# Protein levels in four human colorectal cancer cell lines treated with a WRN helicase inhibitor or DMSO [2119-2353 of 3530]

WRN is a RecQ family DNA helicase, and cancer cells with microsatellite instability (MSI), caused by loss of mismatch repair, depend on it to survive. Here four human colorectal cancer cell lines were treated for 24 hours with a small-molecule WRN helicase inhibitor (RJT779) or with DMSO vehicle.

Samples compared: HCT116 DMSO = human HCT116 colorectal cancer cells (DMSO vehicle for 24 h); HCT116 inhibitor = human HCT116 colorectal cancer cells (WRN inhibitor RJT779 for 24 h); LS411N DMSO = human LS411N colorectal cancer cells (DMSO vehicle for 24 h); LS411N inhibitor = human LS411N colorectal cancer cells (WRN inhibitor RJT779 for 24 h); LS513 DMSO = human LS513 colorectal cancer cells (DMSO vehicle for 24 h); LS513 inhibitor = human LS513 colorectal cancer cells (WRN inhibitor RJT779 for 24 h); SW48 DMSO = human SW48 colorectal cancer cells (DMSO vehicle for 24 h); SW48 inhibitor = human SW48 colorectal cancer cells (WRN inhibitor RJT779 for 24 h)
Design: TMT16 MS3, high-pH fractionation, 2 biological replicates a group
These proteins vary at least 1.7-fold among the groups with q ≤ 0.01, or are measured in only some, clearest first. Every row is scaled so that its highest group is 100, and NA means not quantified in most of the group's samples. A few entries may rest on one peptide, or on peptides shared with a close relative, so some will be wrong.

symbol	protein	HCT116 DMSO	HCT116 inhibitor	LS411N DMSO	LS411N inhibitor	LS513 DMSO	LS513 inhibitor	SW48 DMSO	SW48 inhibitor
AGPAT2	1-acyl-sn-glycerol-3-phosphate acyltransferase beta	26	26	70	92	88	100	85	76
DHX40	Probable ATP-dependent RNA helicase DHX40	91	100	35	63	28	30	47	44
INPP5B	Type II inositol 1,4,5-trisphosphate 5-phosphatase	68	65	35	34	63	62	100	94
NT5DC3	5'-nucleotidase domain-containing protein 3	39	41	88	100	63	61	44	48
MOCS3	Adenylyltransferase and sulfurtransferase MOCS3	68	72	87	85	96	100	40	45
EXPH5	Exophilin-5	30	33	44	55	84	100	49	38
NPM3	Nucleoplasmin-3	98	100	60	56	37	41	68	82
ARHGAP45	Rho GTPase-activating protein 45	32	37	NA	24	68	56	100	63
DDX52	Probable ATP-dependent RNA helicase DDX52	95	100	57	68	40	39	61	72
USP28	Ubiquitin carboxyl-terminal hydrolase 28	40	41	98	100	35	29	85	60
ORC5	Origin recognition complex subunit 5	100	97	39	59	48	53	74	76
SMOX	Spermine oxidase	100	99	24	26	28	27	27	39
TCEA1	Transcription elongation factor A protein 1	93	97	100	75	27	27	59	74
TAMM41	Phosphatidate cytidylyltransferase, mitochondrial	36	41	54	50	100	86	75	77
DNPH1	5-hydroxymethyl-dUMP N-hydrolase	31	37	75	100	64	62	80	86
EIF2AK4	eIF-2-alpha kinase GCN2	88	92	49	47	44	42	91	100
ARL15	ADP-ribosylation factor-like protein 15	61	67	33	37	100	100	74	78
PDIA6	Protein disulfide-isomerase A6	42	39	92	100	77	80	81	76
LPGAT1	Acyl-CoA:lysophosphatidylglycerol acyltransferase 1	46	43	41	43	98	100	57	47
CAPN7	Calpain-7	56	64	40	41	63	58	100	97
DERL1	Derlin-1	100	96	62	61	75	72	44	40
AP3M1	AP-3 complex subunit mu-1	77	73	40	40	100	99	79	72
PSME2	Proteasome activator complex subunit 2	34	35	98	100	84	86	41	44
KIAA0319L	Dyslexia-associated protein KIAA0319-like protein	41	42	39	36	100	97	57	52
HDAC2	Histone deacetylase 2	73	74	46	42	47	46	100	98
ADAM9	Disintegrin and metalloproteinase domain-containing protein 9	100	91	86	82	71	59	36	29
ACOT7	Cytosolic acyl coenzyme A thioester hydrolase	97	98	54	59	45	49	99	100
MFN1	Mitofusin-1	37	40	60	58	58	60	100	97
SEMA3B	Semaphorin-3B	27	25	36	30	32	32	66	100
NMI	N-myc-interactor	31	32	71	81	86	100	39	34
PAK4	Serine/threonine-protein kinase PAK 4	100	94	43	42	60	65	68	83
CDX2	Homeobox protein CDX-2	26	25	NA	34	100	90	76	58
ERGIC1	Endoplasmic reticulum-Golgi intermediate compartment protein 1	36	42	54	60	100	87	46	41
ENAH	Protein enabled homolog	70	68	76	100	33	36	60	60
SSX2IP	Afadin- and alpha-actinin-binding protein	84	100	51	59	25	34	72	64
MAP7	Ensconsin	49	48	100	94	86	91	43	46
GNL1	Guanine nucleotide-binding protein-like 1	91	100	55	58	45	39	85	76
RBM26	RNA-binding protein 26	98	98	42	43	94	100	71	80
OSBPL2	Oxysterol-binding protein-related protein 2	31	29	60	71	100	86	43	45
FPGS	Folylpolyglutamate synthase, mitochondrial	47	46	54	54	100	96	34	38
SMC1A	Structural maintenance of chromosomes protein 1A	55	48	98	100	46	47	58	53
ZDHHC2	Palmitoyltransferase ZDHHC2	79	70	33	44	29	28	100	88
ARPC1A	Actin-related protein 2/3 complex subunit 1A	48	50	36	37	100	95	85	89
SAMD1	Sterile alpha motif domain-containing protein 1	99	88	100	79	31	35	99	95
P3H3	Prolyl 3-hydroxylase 3	28	34	69	100	61	27	60	NA
ATP11C	Phospholipid-transporting ATPase IG	57	64	96	100	46	40	94	92
RAPGEF1	Rap guanine nucleotide exchange factor 1	73	71	26	31	84	89	100	87
RAPH1	Ras-associated and pleckstrin homology domains-containing protein 1	66	59	36	44	89	95	100	89
ICAM5	Intercellular adhesion molecule 5	42	41	100	53	79	69	24	28
NCOR2	Nuclear receptor corepressor 2	90	100	46	38	63	63	44	50
CLPB	Mitochondrial disaggregase	48	53	44	48	40	46	96	100
STRN3	Striatin-3	100	99	56	58	40	44	78	83
CAMKK2	Calcium/calmodulin-dependent protein kinase kinase 2	44	50	38	39	52	54	97	100
DOCK6	Dedicator of cytokinesis protein 6	37	44	89	100	80	86	37	37
RAB4A	Ras-related protein Rab-4A	56	44	47	46	100	100	44	48
HOOK1	Protein Hook homolog 1	42	41	93	100	85	85	70	75
APMAP	Adipocyte plasma membrane-associated protein	62	67	94	94	41	42	100	96
PPP6R1	Serine/threonine-protein phosphatase 6 regulatory subunit 1	60	60	30	35	100	93	47	39
CHP1	Calcineurin B homologous protein 1	100	98	60	50	36	38	71	76
UPF2	Regulator of nonsense transcripts 2	95	95	93	100	62	59	40	39
HACL1	2-hydroxyacyl-CoA lyase 1	51	54	98	100	32	37	54	59
CAPZA1	F-actin-capping protein subunit alpha-1	72	69	39	42	94	100	55	53
CTPS1	CTP synthase 1	95	100	40	42	92	98	73	74
PRNP		79	84	100	97	38	28	49	51
SRP72	Signal recognition particle subunit SRP72	100	94	44	44	62	61	84	86
GTF2B	Transcription initiation factor IIB	90	100	45	34	52	51	46	56
CMSS1	Protein CMSS1	100	95	69	87	40	38	91	95
IDUA	Alpha-L-iduronidase	25	29	29	24	100	83	73	85
HS2ST1	Heparan sulfate 2-O-sulfotransferase 1	44	41	100	79	89	78	64	33
PDE8A	High affinity cAMP-specific and IBMX-insensitive 3',5'-cyclic phosphodiesterase 8A	66	60	100	95	90	97	40	37
VPS52	Vacuolar protein sorting-associated protein 52 homolog	44	43	57	59	100	100	75	68
WASHC4	WASH complex subunit 4	37	41	99	100	76	81	59	66
APEH	Acylamino-acid-releasing enzyme	57	59	39	35	100	98	57	56
ALDH1B1	Aldehyde dehydrogenase X, mitochondrial	27	31	56	46	100	89	66	86
USP14	Ubiquitin carboxyl-terminal hydrolase 14	43	46	96	100	69	68	86	91
MMS19	MMS19 nucleotide excision repair protein homolog	100	98	41	43	51	43	60	56
BICRA	BRD4-interacting chromatin-remodeling complex-associated protein	100	86	48	63	40	31	56	50
ARAP1	Arf-GAP with Rho-GAP domain, ANK repeat and PH domain-containing protein 1	60	56	35	35	93	100	72	70
ADAM15	Disintegrin and metalloproteinase domain-containing protein 15	68	67	32	33	100	92	59	56
PRKCQ	Protein kinase C theta type	55	43	100	81	25	25	62	64
TTC19	Tetratricopeptide repeat protein 19, mitochondrial	35	31	83	100	54	54	58	51
GYS1	Glycogen [starch] synthase, muscle	87	92	95	100	41	46	100	97
RRAGC	Ras-related GTP-binding protein C	56	54	30	41	81	100	94	92
HEATR5A	HEAT repeat-containing protein 5A	42	42	84	84	100	96	75	75
RAD51C	DNA repair protein RAD51 homolog 3	91	100	54	44	34	28	51	53
CLIC1	Chloride intracellular channel protein 1	46	45	47	42	100	88	53	48
DHX16	Pre-mRNA-splicing factor ATP-dependent RNA helicase DHX16	97	99	100	86	48	42	80	85
MGME1	Mitochondrial genome maintenance exonuclease 1	90	100	48	44	58	56	35	39
RSAD1	Radical S-adenosyl methionine domain-containing protein 1, mitochondrial	95	97	57	45	43	40	90	100
VASP	Vasodilator-stimulated phosphoprotein	65	70	40	38	100	100	63	60
TMEM165	Putative divalent cation/proton antiporter TMEM165	32	39	62	76	100	86	71	62
DST	Dystonin	98	100	65	60	57	60	43	46
UVRAG	UV radiation resistance-associated gene protein	29	30	62	57	67	100	58	62
VPS37C	Vacuolar protein sorting-associated protein 37C	74	84	81	68	100	91	39	30
RRBP1	Ribosome-binding protein 1	54	58	55	58	96	100	45	45
SLC25A25	Mitochondrial adenyl nucleotide antiporter SLC25A25	88	72	89	81	100	93	33	34
NMU	Neuromedin-U	49	59	48	32	100	95	30	27
AP1M2	AP-1 complex subunit mu-2	38	41	60	64	95	100	63	60
PACSIN2	Protein kinase C and casein kinase substrate in neurons protein 2	90	100	37	33	90	73	61	54
C2CD5	C2 domain-containing protein 5	44	41	91	100	51	56	83	79
PHF20L1	PHD finger protein 20-like protein 1	97	100	84	65	35	38	41	35
MEAF6	Chromatin modification-related protein MEAF6	85	84	100	75	38	44	71	90
ARHGEF2	Rho guanine nucleotide exchange factor 2	77	70	64	71	97	100	46	41
Mar-01		91	90	100	97	73	75	44	43
ERLEC1	Endoplasmic reticulum lectin 1	36	43	67	81	100	99	83	85
DPCD	Protein DPCD	100	91	83	90	90	86	44	41
USP39	Ubiquitin carboxyl-terminal hydrolase 39	100	99	64	63	43	45	63	65
CDK12	Cyclin-dependent kinase 12	81	100	49	59	29	26	71	89
KLHL42	Kelch-like protein 42	36	51	62	64	35	46	89	100
PDIA4	Protein disulfide-isomerase A4	36	39	44	36	75	75	98	100
WDR12	Ribosome biogenesis protein WDR12	99	100	40	49	35	26	60	65
C20orf27		75	65	51	52	39	42	100	91
MTMR12	Myotubularin-related protein 12	42	39	100	82	65	63	56	56
ARPC4	Actin-related protein 2/3 complex subunit 4	46	44	40	46	92	100	63	73
TSPAN6	Tetraspanin-6	34	27	70	57	27	40	81	100
GPRC5C	G-protein coupled receptor family C group 5 member C	48	45	96	99	84	100	31	27
RRP1B	Ribosomal RNA processing protein 1 homolog B	92	94	50	55	49	53	98	100
PMM2	Phosphomannomutase 2	48	34	72	77	99	100	72	71
MAPK13	Mitogen-activated protein kinase 13	55	60	43	49	99	100	74	80
DHX30	ATP-dependent RNA helicase DHX30	99	100	75	70	44	41	66	70
SLC20A1	Sodium-dependent phosphate transporter 1	100	83	34	29	67	64	52	51
ARHGEF11	Rho guanine nucleotide exchange factor 11	45	47	53	53	78	74	100	99
DHX32	Putative pre-mRNA-splicing factor ATP-dependent RNA helicase DHX32	71	68	36	34	89	100	61	59
POMP	Proteasome maturation protein	98	100	44	40	35	37	36	35
TK2	Thymidine kinase 2, mitochondrial	51	43	64	64	39	42	100	94
GPALPP1	GPALPP motifs-containing protein 1	48	50	81	86	99	100	46	54
MYO1E	Unconventional myosin-Ie	65	67	96	90	97	100	41	40
MICU2	Calcium uptake protein 2, mitochondrial	42	45	71	70	63	65	100	98
BPNT1	3'(2'),5'-bisphosphate nucleotidase 1	57	60	40	40	100	98	37	35
DNAJC25	DnaJ homolog subfamily C member 25	36	41	59	72	75	100	84	86
CDS1	Phosphatidate cytidylyltransferase 1	28	38	28	31	100	92	47	42
ARHGEF17	Rho guanine nucleotide exchange factor 17	92	100	35	27	NA	NA	61	70
STXBP4	Syntaxin-binding protein 4	100	100	46	40	37	41	38	34
ALCAM	CD166 antigen	100	85	36	41	52	48	46	45
RABGGTA	Geranylgeranyl transferase type-2 subunit alpha	50	58	41	38	100	96	49	52
COMT	Catechol O-methyltransferase	41	36	77	76	100	90	62	65
LRRC59	Leucine-rich repeat-containing protein 59	100	95	38	46	67	65	63	53
PHF2	Lysine-specific demethylase PHF2	54	53	64	55	100	98	44	37
TRIM25	E3 ubiquitin/ISG15 ligase TRIM25	100	98	47	41	47	40	54	51
RPIA	Ribose-5-phosphate isomerase	100	98	97	87	88	93	41	47
CASP2	Caspase-2	37	36	52	59	67	67	100	85
ELAC2	Zinc phosphodiesterase ELAC protein 2	90	100	92	95	39	37	58	64
CLN5	Bis(monoacylglycero)phosphate synthase CLN5	45	41	39	33	100	96	46	47
CCT8	T-complex protein 1 subunit theta	100	97	57	56	51	46	55	52
SOD2	Superoxide dismutase [Mn], mitochondrial	30	30	68	76	74	62	100	93
SORL1	Sortilin-related receptor	49	50	43	37	87	81	92	100
NLE1	Notchless protein homolog 1	96	100	75	77	43	42	62	68
SEC11A	Signal peptidase complex catalytic subunit SEC11A	73	75	100	62	73	62	34	28
ASAP2	Arf-GAP with SH3 domain, ANK repeat and PH domain-containing protein 2	46	53	35	36	100	75	94	94
NOP2	28S rRNA (cytosine(4447)-C(5))-methyltransferase	71	79	100	100	46	51	78	77
PACS1	Phosphofurin acidic cluster sorting protein 1	78	76	46	44	45	46	100	95
CXorf56		91	90	100	96	45	42	80	83
THAP12	52 kDa repressor of the inhibitor of the protein kinase	52	62	37	47	100	93	31	35
CLCN3	H(+)/Cl(-) exchange transporter 3	54	49	39	45	91	100	39	31
FAM20B	Glycosaminoglycan xylosylkinase	43	40	60	55	100	89	72	70
OSBPL3	Oxysterol-binding protein-related protein 3	52	60	40	42	100	96	52	68
COPRS	Coordinator of PRMT5 and differentiation stimulator	68	61	43	40	44	49	95	100
RIOK2	Serine/threonine-protein kinase RIO2	59	79	49	50	100	98	40	48
SEPTIN9	Septin-9	88	100	41	45	65	60	51	67
ARF6	ADP-ribosylation factor 6	51	44	35	41	60	66	94	100
RPP25L	Ribonuclease P protein subunit p25-like protein	100	96	58	63	69	67	38	41
CHPF	Chondroitin sulfate synthase 2	73	77	30	30	51	59	79	100
OCIAD2	OCIA domain-containing protein 2	38	38	70	74	100	97	31	32
SGTA	Small glutamine-rich tetratricopeptide repeat-containing protein alpha	92	100	43	47	51	50	61	58
SDSL	Serine dehydratase-like	82	95	98	90	46	42	78	100
TMEM63B	Mechanosensitive cation channel TMEM63B	65	89	43	35	88	81	68	100
SEC31A	Protein transport protein Sec31A	64	65	43	41	97	100	64	70
PHPT1	14 kDa phosphohistidine phosphatase	34	38	48	51	98	100	44	49
C11orf68	UPF0696 protein C11orf68	90	100	41	44	43	52	88	89
CALU	Calumenin	44	38	40	53	34	34	100	89
FUCA2	Plasma alpha-L-fucosidase	36	37	55	59	100	98	66	60
ACTR3	Actin-related protein 3	53	51	43	44	96	100	64	61
TRPT1	tRNA 2'-phosphotransferase 1	96	81	100	87	40	28	27	31
FKBP5	Peptidyl-prolyl cis-trans isomerase FKBP5	100	96	58	55	37	41	69	70
CIAO2B	Cytosolic iron-sulfur assembly component 2B	89	100	36	39	53	51	52	53
ERBB2	Receptor tyrosine-protein kinase erbB-2	47	47	56	39	100	91	66	70
SMARCA4	SWI/SNF-related matrix-associated actin-dependent regulator of chromatin subfamily A member 4	99	100	74	74	52	53	39	43
FAM186B	Protein FAM186B	42	46	46	34	54	39	100	78
PAM16	Mitochondrial import inner membrane translocase subunit TIM16	46	50	92	100	51	51	42	59
PFDN4	Prefoldin subunit 4	94	100	72	61	45	51	44	39
RMDN1	Regulator of microtubule dynamics protein 1	93	100	43	43	70	77	46	47
EDC4	Enhancer of mRNA-decapping protein 4	99	100	55	48	53	55	75	79
BLVRB	Flavin reductase (NADPH)	59	63	40	34	100	98	66	64
AGPAT3	1-acyl-sn-glycerol-3-phosphate acyltransferase gamma	32	36	52	63	88	100	43	33
SAAL1	Protein SAAL1	100	94	56	70	27	28	64	63
EHBP1	EH domain-binding protein 1	79	90	100	98	43	44	55	64
TRUB1	Pseudouridylate synthase TRUB1	94	100	64	63	47	48	41	57
UNC119B	Protein unc-119 homolog B	35	38	43	50	41	36	99	100
P4HTM	Transmembrane prolyl 4-hydroxylase	65	79	100	90	43	41	32	41
CAMLG	Guided entry of tail-anchored proteins factor CAMLG	53	34	44	81	100	90	83	66
THG1L	Probable tRNA(His) guanylyltransferase	100	73	31	39	81	88	72	61
TAF2	Transcription initiation factor TFIID subunit 2	100	91	60	59	37	39	63	68
LYN	Tyrosine-protein kinase Lyn	39	41	91	100	40	37	58	56
BPTF	Nucleosome-remodeling factor subunit BPTF	100	97	47	46	48	47	85	84
WIPI2	WD repeat domain phosphoinositide-interacting protein 2	43	38	49	58	39	46	100	91
RHBDD2	Rhomboid domain-containing protein 2	31	30	63	62	100	76	94	75
C5orf24	UPF0461 protein C5orf24	61	59	44	33	43	38	97	100
UBA1	Ubiquitin-like modifier-activating enzyme 1	56	58	62	56	40	42	98	100
SP100	Nuclear autoantigen Sp-100	95	100	38	33	39	37	72	82
ARHGEF18	Rho guanine nucleotide exchange factor 18	100	95	59	62	36	40	63	57
EXOC3	Exocyst complex component 3	46	48	88	82	100	93	74	68
SPOUT1	28S rRNA (uridine-N(3))-methyltransferase	100	94	36	52	73	81	60	56
COG1	Conserved oligomeric Golgi complex subunit 1	48	44	53	46	100	81	38	37
WBP2	WW domain-binding protein 2	62	67	72	100	78	91	35	32
NDRG2	Protein NDRG2	37	49	100	78	52	60	87	82
NAA38	N-alpha-acetyltransferase 38, NatC auxiliary subunit	59	59	39	40	100	91	84	75
XPO5	Exportin-5	91	89	66	81	47	48	98	100
UHRF1BP1		74	74	57	72	39	34	100	97
GOLPH3L	Golgi phosphoprotein 3-like	47	50	43	49	100	99	38	37
NIPBL	Nipped-B-like protein	59	60	100	98	79	79	45	44
SCP2	Sterol carrier protein 2	34	34	72	62	100	96	69	72
NAXD	ATP-dependent (S)-NAD(P)H-hydrate dehydratase	33	33	53	39	100	97	54	54
RRP15	RRP15-like protein	87	100	54	57	44	45	61	78
DHPS	Deoxyhypusine synthase	100	74	60	65	34	49	42	44
BTD	Biotinidase	34	33	68	71	100	96	33	28
ABCB10	ATP-binding cassette sub-family B member 10, mitochondrial	38	43	89	86	100	96	67	69
MAP2K1	Dual specificity mitogen-activated protein kinase kinase 1	65	61	100	98	43	43	48	46
ULK2	Serine/threonine-protein kinase ULK2	34	38	100	96	57	55	57	55
PAFAH1B1	Platelet-activating factor acetylhydrolase IB subunit beta	100	84	88	94	82	73	53	45
ADNP	Activity-dependent neuroprotector homeobox protein	97	88	86	79	45	47	100	96
SRPK2	SRSF protein kinase 2	70	66	99	100	40	42	74	71
AGRN	Agrin	35	35	66	65	100	94	69	69
GTF2IRD1	General transcription factor II-I repeat domain-containing protein 1	35	32	43	35	87	100	58	45
ASB6	Ankyrin repeat and SOCS box protein 6	89	100	34	33	40	33	61	81
NUFIP2	FMR1-interacting protein NUFIP2	77	81	100	73	45	48	40	44
H6PD	GDH/6PGL endoplasmic bifunctional protein	35	36	100	96	89	86	34	33
ENOSF1	Mitochondrial enolase superfamily member 1	100	100	53	47	68	77	42	40
CTTN	Src substrate cortactin	40	46	70	74	95	100	62	69
LRCH4	Leucine-rich repeat and calponin homology domain-containing protein 4	32	37	56	51	91	100	39	35
PREP	Prolyl endopeptidase	52	46	39	48	96	100	48	38
SUPT6H	Transcription elongation factor SPT6	99	100	88	82	46	39	56	60
IFT46	Intraflagellar transport protein 46 homolog	72	85	100	83	37	30	94	59
CETN3	Centrin-3	100	90	37	39	62	39	79	67
LRRFIP1	Leucine-rich repeat flightless-interacting protein 1	86	75	52	61	89	100	47	39
LAMB3	Laminin subunit beta-3	47	57	31	29	66	74	87	100